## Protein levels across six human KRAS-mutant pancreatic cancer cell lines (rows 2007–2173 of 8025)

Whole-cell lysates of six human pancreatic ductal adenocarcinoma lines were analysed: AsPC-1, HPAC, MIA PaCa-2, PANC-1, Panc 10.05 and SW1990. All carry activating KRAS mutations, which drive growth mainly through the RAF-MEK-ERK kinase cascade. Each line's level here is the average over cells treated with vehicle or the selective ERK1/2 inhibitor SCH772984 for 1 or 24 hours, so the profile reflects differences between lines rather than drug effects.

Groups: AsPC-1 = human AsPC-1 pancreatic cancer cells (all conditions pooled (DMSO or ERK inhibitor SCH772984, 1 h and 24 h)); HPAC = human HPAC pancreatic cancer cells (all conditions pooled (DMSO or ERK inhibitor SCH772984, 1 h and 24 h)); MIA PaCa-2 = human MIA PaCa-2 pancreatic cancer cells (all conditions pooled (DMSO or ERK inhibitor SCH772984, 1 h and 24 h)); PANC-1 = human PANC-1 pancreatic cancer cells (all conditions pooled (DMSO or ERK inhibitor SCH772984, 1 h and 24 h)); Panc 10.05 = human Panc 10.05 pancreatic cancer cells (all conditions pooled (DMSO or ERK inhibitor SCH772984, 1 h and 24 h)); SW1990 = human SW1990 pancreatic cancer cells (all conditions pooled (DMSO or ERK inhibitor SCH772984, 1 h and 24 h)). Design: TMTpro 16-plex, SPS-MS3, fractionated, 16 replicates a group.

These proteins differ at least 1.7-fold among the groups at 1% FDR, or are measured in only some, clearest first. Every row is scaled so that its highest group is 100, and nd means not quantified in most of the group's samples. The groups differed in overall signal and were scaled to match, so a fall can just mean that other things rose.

| symbol | protein name | AsPC-1 | HPAC | MIA PaCa-2 | PANC-1 | Panc 10.05 | SW1990 |
| --- | --- | --- | --- | --- | --- | --- | --- |
| POLR3C | DNA-directed RNA polymerase III subunit RPC3 | 100 | 6 | 21 | 18 | 20 | 23 |
| RBP1 | Retinol-binding protein 1 | nd | nd | nd | 6 | nd | 100 |
| POSTN | Periostin | 6 | 33 | 100 | 64 | nd | 7 |
| GAS6 | Growth arrest-specific protein 6 | nd | nd | nd | nd | 100 | 6 |
| LGMN | Legumain | 46 | 79 | 7 | 100 | 54 | 43 |
| CPEB4 | Cytoplasmic polyadenylation element-binding protein 4 | 8 | 51 | nd | 100 | 7 | nd |
| INPP5F | Phosphatidylinositide phosphatase SAC2 | 28 | 31 | 7 | 100 | 73 | 32 |
| CTNNB1 | Catenin beta-1 | 17 | 94 | 14 | 7 | 100 | 77 |
| ATXN7L3B | Ataxin-7-like protein 3B | 47 | 100 | 45 | 87 | 7 | 48 |
| FAM107B | Protein FAM107B | 41 | 71 | 19 | 22 | 7 | 100 |
| RABL2B/RABL2A | Rab-like protein 2B | 8 | 48 | 100 | 7 | 11 | 7 |
| TARBP2 | RISC-loading complex subunit TARBP2 | 14 | 100 | 23 | 13 | 7 | 26 |
| CDKN1A | Cyclin-dependent kinase inhibitor 1 | 16 | 3 | nd | nd | nd | 100 |
| HDAC8 | Histone deacetylase 8 | 7 | nd | 67 | 100 | nd | nd |
| NSRP1 | Nuclear speckle splicing regulatory protein 1 | 11 | 12 | 10 | 7 | 9 | 100 |
| STXBP5 | Syntaxin-binding protein 5 | 37 | 7 | 90 | 100 | nd | 20 |
| SERPINE2 | Glia-derived nexin | 100 | 33 | nd | nd | nd | 6 |
| FDX2 | Ferredoxin-2, mitochondrial | 7 | 41 | 96 | 50 | 100 | 46 |
| LYPD3 | Ly6/PLAUR domain-containing protein 3 | 100 | 42 | nd | 7 | nd | 18 |
| FAM118B | Protein FAM118B | 32 | 14 | 23 | 100 | 55 | 7 |
| CSNK1G2 | Casein kinase I isoform gamma-2 | 100 | 39 | 19 | 7 | 38 | 24 |
| TLR3 | Toll-like receptor 3 | 4 | 100 | nd | nd | nd | nd |
| GAB2 | GRB2-associated-binding protein 2 | 74 | 7 | nd | 100 | nd | 12 |
| GRB7 | Growth factor receptor-bound protein 7 | 100 | 75 | 7 | nd | 94 | 18 |
| ATXN7L3 | Ataxin-7-like protein 3 | nd | nd | 100 | 46 | 12 | 7 |
| GCFC2 | Intron Large complex component GCFC2 | 43 | 7 | 100 | 56 | 30 | 17 |
| RDH13 | Retinol dehydrogenase 13 | 33 | 100 | 38 | 58 | 7 | 19 |
| LRRC57 | Leucine-rich repeat-containing protein 57 | 15 | 54 | 16 | 19 | 100 | 7 |
| NENF | Neudesin | 7 | 86 | 60 | 100 | 33 | 49 |
| CFAP36 | Cilia- and flagella-associated protein 36 | nd | 7 | 100 | 23 | 10 | 10 |
| ATG2A | Autophagy-related protein 2 homolog A | 100 | 27 | 7 | 15 | 10 | 19 |
| SOWAHB | Ankyrin repeat domain-containing protein SOWAHB | nd | 7 | 100 | 65 | nd | nd |
| GET1 | Guided entry of tail-anchored proteins factor 1 | 12 | 57 | 34 | 41 | 100 | 7 |
| CMBL | Carboxymethylenebutenolidase homolog | 100 | 24 | 24 | 35 | 7 | 16 |
| GLRX | Glutaredoxin-1 | 100 | 61 | 7 | 39 | 32 | 29 |
| RNF130 | E3 ubiquitin-protein ligase RNF130 | 7 | 48 | 100 | nd | nd | nd |
| ANXA13 | Annexin A13 | 100 | nd | nd | 3 | nd | nd |
| CDC45 | Cell division control protein 45 homolog | 7 | 100 | 23 | 9 | 16 | 45 |
| NACC2 | Nucleus accumbens-associated protein 2 | 100 | nd | 44 | 7 | nd | 61 |
| APOBEC3F | DNA dC->dU-editing enzyme APOBEC-3F | nd | 10 | 27 | 7 | 100 | 8 |
| TOMM7 | Mitochondrial import receptor subunit TOM7 homolog | 100 | nd | 31 | 6 | nd | 49 |
| CCNL2 | Cyclin-L2 | nd | 54 | 100 | 7 | nd | 7 |
| SFT2D3 | Vesicle transport protein SFT2C | 40 | 87 | nd | 7 | 100 | 22 |
| CRAT | Carnitine O-acetyltransferase | 44 | 17 | 100 | 19 | 9 | 7 |
| CLU | Clusterin | 100 | 16 | 43 | 49 | 7 | 7 |
| TMEM209 | Transmembrane protein 209 | 44 | 19 | 9 | 19 | 100 | 7 |
| TXNL4B | Thioredoxin-like protein 4B | 35 | 25 | 100 | 12 | 16 | 7 |
| DTD2 | D-aminoacyl-tRNA deacylase 2 | 7 | 35 | 38 | 13 | 100 | 23 |
| TFAP2A/TFAP2E | Transcription factor AP-2-alpha | 12 | 75 | 100 | 35 | nd | 7 |
| CD44 | CD44 antigen | 28 | 7 | 30 | 100 | 11 | 41 |
| FHIP1A | FHF complex subunit HOOK-interacting protein 1A | nd | 100 | nd | nd | 47 | 7 |
| SIRPA | Tyrosine-protein phosphatase non-receptor type substrate 1 | 100 | 36 | 28 | nd | 9 | 7 |
| MINK1 | Misshapen-like kinase 1 | 46 | 7 | 100 | 41 | 16 | 10 |
| NDUFB5 | NADH dehydrogenase [ubiquinone] 1 beta subcomplex subunit 5, mitochondrial | 38 | 18 | 8 | 37 | 7 | 100 |
| ARHGAP26 | Rho GTPase-activating protein 26 | 41 | 100 | 32 | 7 | nd | 68 |
| PCGF6 | Polycomb group RING finger protein 6 | nd | nd | 7 | 100 | 29 | nd |
| CRACDL | CRACD-like protein | 27 | 7 | nd | nd | 9 | 100 |
| CLIP2 | CAP-Gly domain-containing linker protein 2 | 100 | 10 | 27 | 24 | 7 | 14 |
| KLHL11 | Kelch-like protein 11 | 52 | 7 | 100 | 8 | 35 | 37 |
| ANKRD52 | Serine/threonine-protein phosphatase 6 regulatory ankyrin repeat subunit C | 7 | 11 | 23 | 50 | 100 | 28 |
| FSAF1 | 40S small subunit processome assembly factor 1 | 17 | 14 | 100 | 32 | 7 | 48 |
| CCDC92 | Coiled-coil domain-containing protein 92 | nd | 39 | 7 | 100 | nd | nd |
| EEF1A2 | Elongation factor 1-alpha 2 | 7 | 7 | 83 | 46 | 14 | 100 |
| POT1 | Protection of telomeres protein 1 | 24 | 29 | 7 | 100 | 19 | 72 |
| TAP2 | Antigen peptide transporter 2 | 13 | 19 | 7 | 13 | 41 | 100 |
| SPDL1 | Protein Spindly | 7 | 43 | 54 | 43 | 26 | 100 |
| SLC25A32 | Solute carrier family 25 member 32 | 100 | 27 | 25 | 7 | 46 | 20 |
| YTHDC1 | YTH domain-containing protein 1 | 100 | 21 | 34 | 10 | 7 | 28 |
| NIPA1 | Magnesium transporter NIPA1 | 18 | 7 | nd | 100 | 9 | 20 |
| ACTR3B | Actin-related protein 3B | 26 | 52 | 100 | nd | 7 | nd |
| BRI3BP | BRI3-binding protein | 100 | 25 | 7 | 39 | 25 | 8 |
| DSCC1 | Sister chromatid cohesion protein DCC1 | 31 | 45 | 100 | 7 | 45 | 43 |
| EPB41L4B | Band 4.1-like protein 4B | 98 | 7 | nd | 51 | 100 | nd |
| MSL3 | MSL complex subunit 3 | 23 | 20 | 100 | 63 | 7 | 60 |
| HRH1 | Histamine H1 receptor | 19 | 100 | nd | 7 | nd | 19 |
| BMPR2 | Bone morphogenetic protein receptor type-2 | 16 | 7 | 9 | nd | nd | 100 |
| HNMT | Histamine N-methyltransferase | 100 | 48 | 15 | nd | 62 | 7 |
| PTDSS2 | Phosphatidylserine synthase 2 | 58 | 16 | 9 | 100 | 8 | 7 |
| PRIM2 | DNA primase large subunit | 7 | 13 | 33 | 39 | 100 | 24 |
| SNX13 | Sorting nexin-13 | 61 | 7 | 96 | 60 | 7 | 100 |
| PIP5K1C/PIP5K1B | Phosphatidylinositol 4-phosphate 5-kinase type-1 gamma | nd | nd | 100 | nd | 7 | 77 |
| ZNF511 | Zinc finger protein 511 | 29 | 7 | 86 | 68 | 100 | 52 |
| TECPR2 | Tectonin beta-propeller repeat-containing protein 2 | nd | nd | 82 | 7 | nd | 100 |
| NABP2 | SOSS complex subunit B1 | 100 | nd | nd | 45 | nd | 7 |
| NAA38 | N-alpha-acetyltransferase 38, NatC auxiliary subunit | 7 | 49 | 100 | 19 | 13 | 40 |
| PDE5A | cGMP-specific 3',5'-cyclic phosphodiesterase | nd | 7 | nd | 100 | 14 | nd |
| FKBP14 | Peptidyl-prolyl cis-trans isomerase FKBP14 | nd | 7 | 16 | 46 | 13 | 100 |
| RBMXL1 | RNA binding motif protein, X-linked-like-1 | 13 | 50 | 10 | 8 | 7 | 100 |
| HOXA3/HOXD3 | Homeobox protein Hox-A3 | 7 | 100 | nd | nd | 11 | 7 |
| JMJD1C | Probable JmjC domain-containing histone demethylation protein 2C | 56 | 48 | 7 | 49 | 100 | 52 |
| NRF1 | Nuclear respiratory factor 1 | 24 | 100 | 27 | 14 | 12 | 7 |
| ZNF581 | Zinc finger protein 581 | nd | 100 | 77 | 46 | 28 | 7 |
| CLK4 | Dual specificity protein kinase CLK4 | nd | nd | 100 | 7 | 42 | nd |
| CD320 | CD320 antigen | 7 | 20 | 61 | 100 | 8 | 26 |
| SUSD2 | Sushi domain-containing protein 2 | nd | nd | nd | 4 | nd | 100 |
| ESPN | Espin | 100 | 19 | 7 | nd | 19 | 77 |
| ABT1 | Activator of basal transcription 1 | 24 | 7 | 50 | 100 | 72 | 57 |
| LIAS | Lipoyl synthase, mitochondrial | 24 | 31 | 100 | 8 | 23 | 7 |
| ARL6IP5 | PRA1 family protein 3 | 94 | 100 | 35 | 38 | 67 | 7 |
| NKAP | NF-kappa-B-activating protein | 27 | 7 | 100 | 97 | 9 | 11 |
| RIOK3 | Serine/threonine-protein kinase RIO3 | 87 | 59 | 62 | 39 | 7 | 100 |
| CMIP | C-Maf-inducing protein | 100 | 10 | 24 | 7 | 21 | 11 |
| MTFP1 | Mitochondrial fission process protein 1 | 34 | 100 | 10 | 7 | 14 | 35 |
| DCAF7 | DDB1- and CUL4-associated factor 7 | 18 | 100 | 11 | 15 | 33 | 7 |
| B3GAT3 | Galactosylgalactosylxylosylprotein 3-beta-glucuronosyltransferase 3 | 7 | 18 | 24 | 18 | 9 | 100 |
| ZNHIT2 | Zinc finger HIT domain-containing protein 2 | 7 | 32 | 13 | 100 | 19 | 47 |
| HELZ | Probable helicase with zinc finger domain | 100 | 7 | 42 | nd | 29 | 15 |
| PALS1 | Protein PALS1 | 8 | 16 | 7 | 95 | 100 | 85 |
| CRYL1 | Lambda-crystallin homolog | 100 | nd | 65 | 7 | 11 | 81 |
| CLN5 | Bis(monoacylglycero)phosphate synthase CLN5 | 12 | 81 | 7 | 100 | nd | 82 |
| SCIN | Scinderin | 7 | 100 | nd | 24 | nd | 11 |
| ZNF414 | Zinc finger protein 414 | 7 | 39 | 74 | 59 | 42 | 100 |
| UBE2J1 | Ubiquitin-conjugating enzyme E2 J1 | 77 | 15 | 71 | 100 | 7 | 39 |
| BAZ1A | Bromodomain adjacent to zinc finger domain protein 1A | 8 | 44 | 100 | 61 | 7 | 73 |
| GRAMD1A | Protein Aster-A | 7 | nd | 100 | 86 | nd | 12 |
| TSEN2 | tRNA-splicing endonuclease subunit Sen2 | 91 | 100 | 25 | 94 | 29 | 7 |
| MICB | MHC class I polypeptide-related sequence B | nd | nd | nd | 100 | nd | 7 |
| ATG9A | Autophagy-related protein 9A | 7 | 23 | 100 | 73 | 30 | 58 |
| ZNF672 | Zinc finger protein 672 | nd | 100 | 7 | nd | nd | 15 |
| TRIM5 | Tripartite motif-containing protein 5 | 7 | 9 | 12 | 22 | 100 | 20 |
| MYH6/MYH7 | Myosin-6 | 7 | 100 | nd | 9 | 37 | nd |
| RNF121/RNF175 | E3 ubiquitin ligase RNF121 | 69 | 47 | 7 | 100 | 17 | 76 |
| RPAP1 | RNA polymerase II-associated protein 1 | 28 | 7 | 57 | 79 | 100 | 59 |
| PPDPF | Pancreatic progenitor cell differentiation and proliferation factor | nd | 10 | 100 | nd | nd | 7 |
| ACADS | Short-chain specific acyl-CoA dehydrogenase, mitochondrial | 100 | 21 | 42 | 31 | 11 | 7 |
| SLC12A2 | Solute carrier family 12 member 2 | 8 | 100 | 9 | 8 | 7 | 13 |
| CKAP2 | Cytoskeleton-associated protein 2 | 7 | 27 | 100 | 92 | 11 | 51 |
| FBXW5 | F-box/WD repeat-containing protein 5 | 7 | 26 | 62 | nd | 100 | 63 |
| KIF15 | Kinesin-like protein KIF15 | 7 | 68 | 45 | 75 | 86 | 100 |
| SSH1 | Protein phosphatase Slingshot homolog 1 | 7 | nd | 44 | 32 | 100 | 19 |
| PLOD2 | Procollagen-lysine,2-oxoglutarate 5-dioxygenase 2 | nd | 7 | nd | 100 | nd | 43 |
| TMEM186 | Transmembrane protein 186 | 100 | 13 | 7 | 12 | nd | 18 |
| TRNAU1AP | tRNA selenocysteine 1-associated protein 1 | 66 | 61 | 100 | 7 | 21 | 67 |
| YBX2 | Y-box-binding protein 2 | nd | 6 | nd | 100 | nd | nd |
| TGFBR3 | Transforming growth factor beta receptor type 3 | 28 | 100 | 7 | nd | 53 | 26 |
| TCAF2 | TRPM8 channel-associated factor 2 | nd | nd | nd | 100 | nd | 7 |
| PPP2R1B | Serine/threonine-protein phosphatase 2A 65 kDa regulatory subunit A beta isoform | 77 | 7 | 30 | 100 | 24 | 17 |
| CHD6 | Chromodomain-helicase-DNA-binding protein 6 | nd | nd | 7 | nd | 100 | 16 |
| ABHD6 | Monoacylglycerol lipase ABHD6 | 100 | 12 | 28 | 45 | nd | 7 |
| SYPL1 | Synaptophysin-like protein 1 | 29 | 92 | nd | 7 | 100 | 14 |
| C1GALT1 | Glycoprotein-N-acetylgalactosamine 3-beta-galactosyltransferase 1 | 99 | 100 | 7 | 11 | 19 | 20 |
| PKN1 | Serine/threonine-protein kinase N1 | 7 | 19 | 33 | 15 | 67 | 100 |
| RIOK2 | Serine/threonine-protein kinase RIO2 | 38 | 7 | 100 | 13 | 7 | 16 |
| CLK3 | Dual specificity protein kinase CLK3 | 13 | 11 | 100 | 8 | 18 | 7 |
| PMF1 | Polyamine-modulated factor 1 | 8 | 25 | 7 | 100 | 17 | 8 |
| N4BP1 | NEDD4-binding protein 1 | 25 | 100 | 74 | 7 | 23 | 75 |
| PTPRK | Receptor-type tyrosine-protein phosphatase kappa | 55 | 83 | 7 | 17 | 25 | 100 |
| KCNK1 | Potassium channel subfamily K member 1 | 30 | 100 | nd | nd | 7 | 16 |
| FSTL1 | Follistatin-related protein 1 | nd | 7 | nd | nd | 100 | 93 |
| WDR7 | WD repeat-containing protein 7 | 12 | 7 | 24 | 50 | 100 | 14 |
| CDC7 | Cell division cycle 7-related protein kinase | nd | 100 | nd | 100 | 53 | 7 |
| SLC35C1 | GDP-fucose transporter 1 | 100 | nd | nd | 7 | nd | 27 |
| TOMM5 | Mitochondrial import receptor subunit TOM5 homolog | 49 | 8 | 7 | 9 | 22 | 100 |
| C1orf226 | Uncharacterized protein C1orf226 | 26 | 100 | 20 | 35 | 7 | 10 |
| DNAJC3 | DnaJ homolog subfamily C member 3 | 38 | 20 | 7 | 24 | 10 | 100 |
| BLVRA | Biliverdin reductase A | nd | 7 | 12 | 100 | 37 | 31 |
| CYB561 | Transmembrane ascorbate-dependent reductase CYB561 | 18 | 74 | 7 | nd | 51 | 100 |
| UBE2E1 | Ubiquitin-conjugating enzyme E2 E1 | 65 | 100 | 43 | 34 | 43 | 7 |
| ZFX/ZFY | Zinc finger X-chromosomal protein | 7 | nd | 32 | 9 | nd | 100 |
| OAT | Ornithine aminotransferase, mitochondrial | 7 | 9 | 36 | 100 | 35 | 52 |
| MBNL2 | Muscleblind-like protein 2 | nd | nd | 100 | 64 | nd | 7 |
| AP1AR | AP-1 complex-associated regulatory protein | 18 | 23 | 7 | 13 | 11 | 100 |
| MYO1D | Unconventional myosin-Id | 100 | 25 | 7 | nd | 72 | 44 |
| SUMO2 | Small ubiquitin-related modifier 2 | 12 | 11 | 100 | 28 | 51 | 7 |
| LRRC1 | Leucine-rich repeat-containing protein 1 | 87 | 59 | nd | 7 | 100 | 10 |
| DAXX | Death domain-associated protein 6 | 19 | 7 | 48 | 27 | 16 | 100 |
| KDM5C | Lysine-specific demethylase 5C | 41 | 14 | 34 | 100 | 14 | 7 |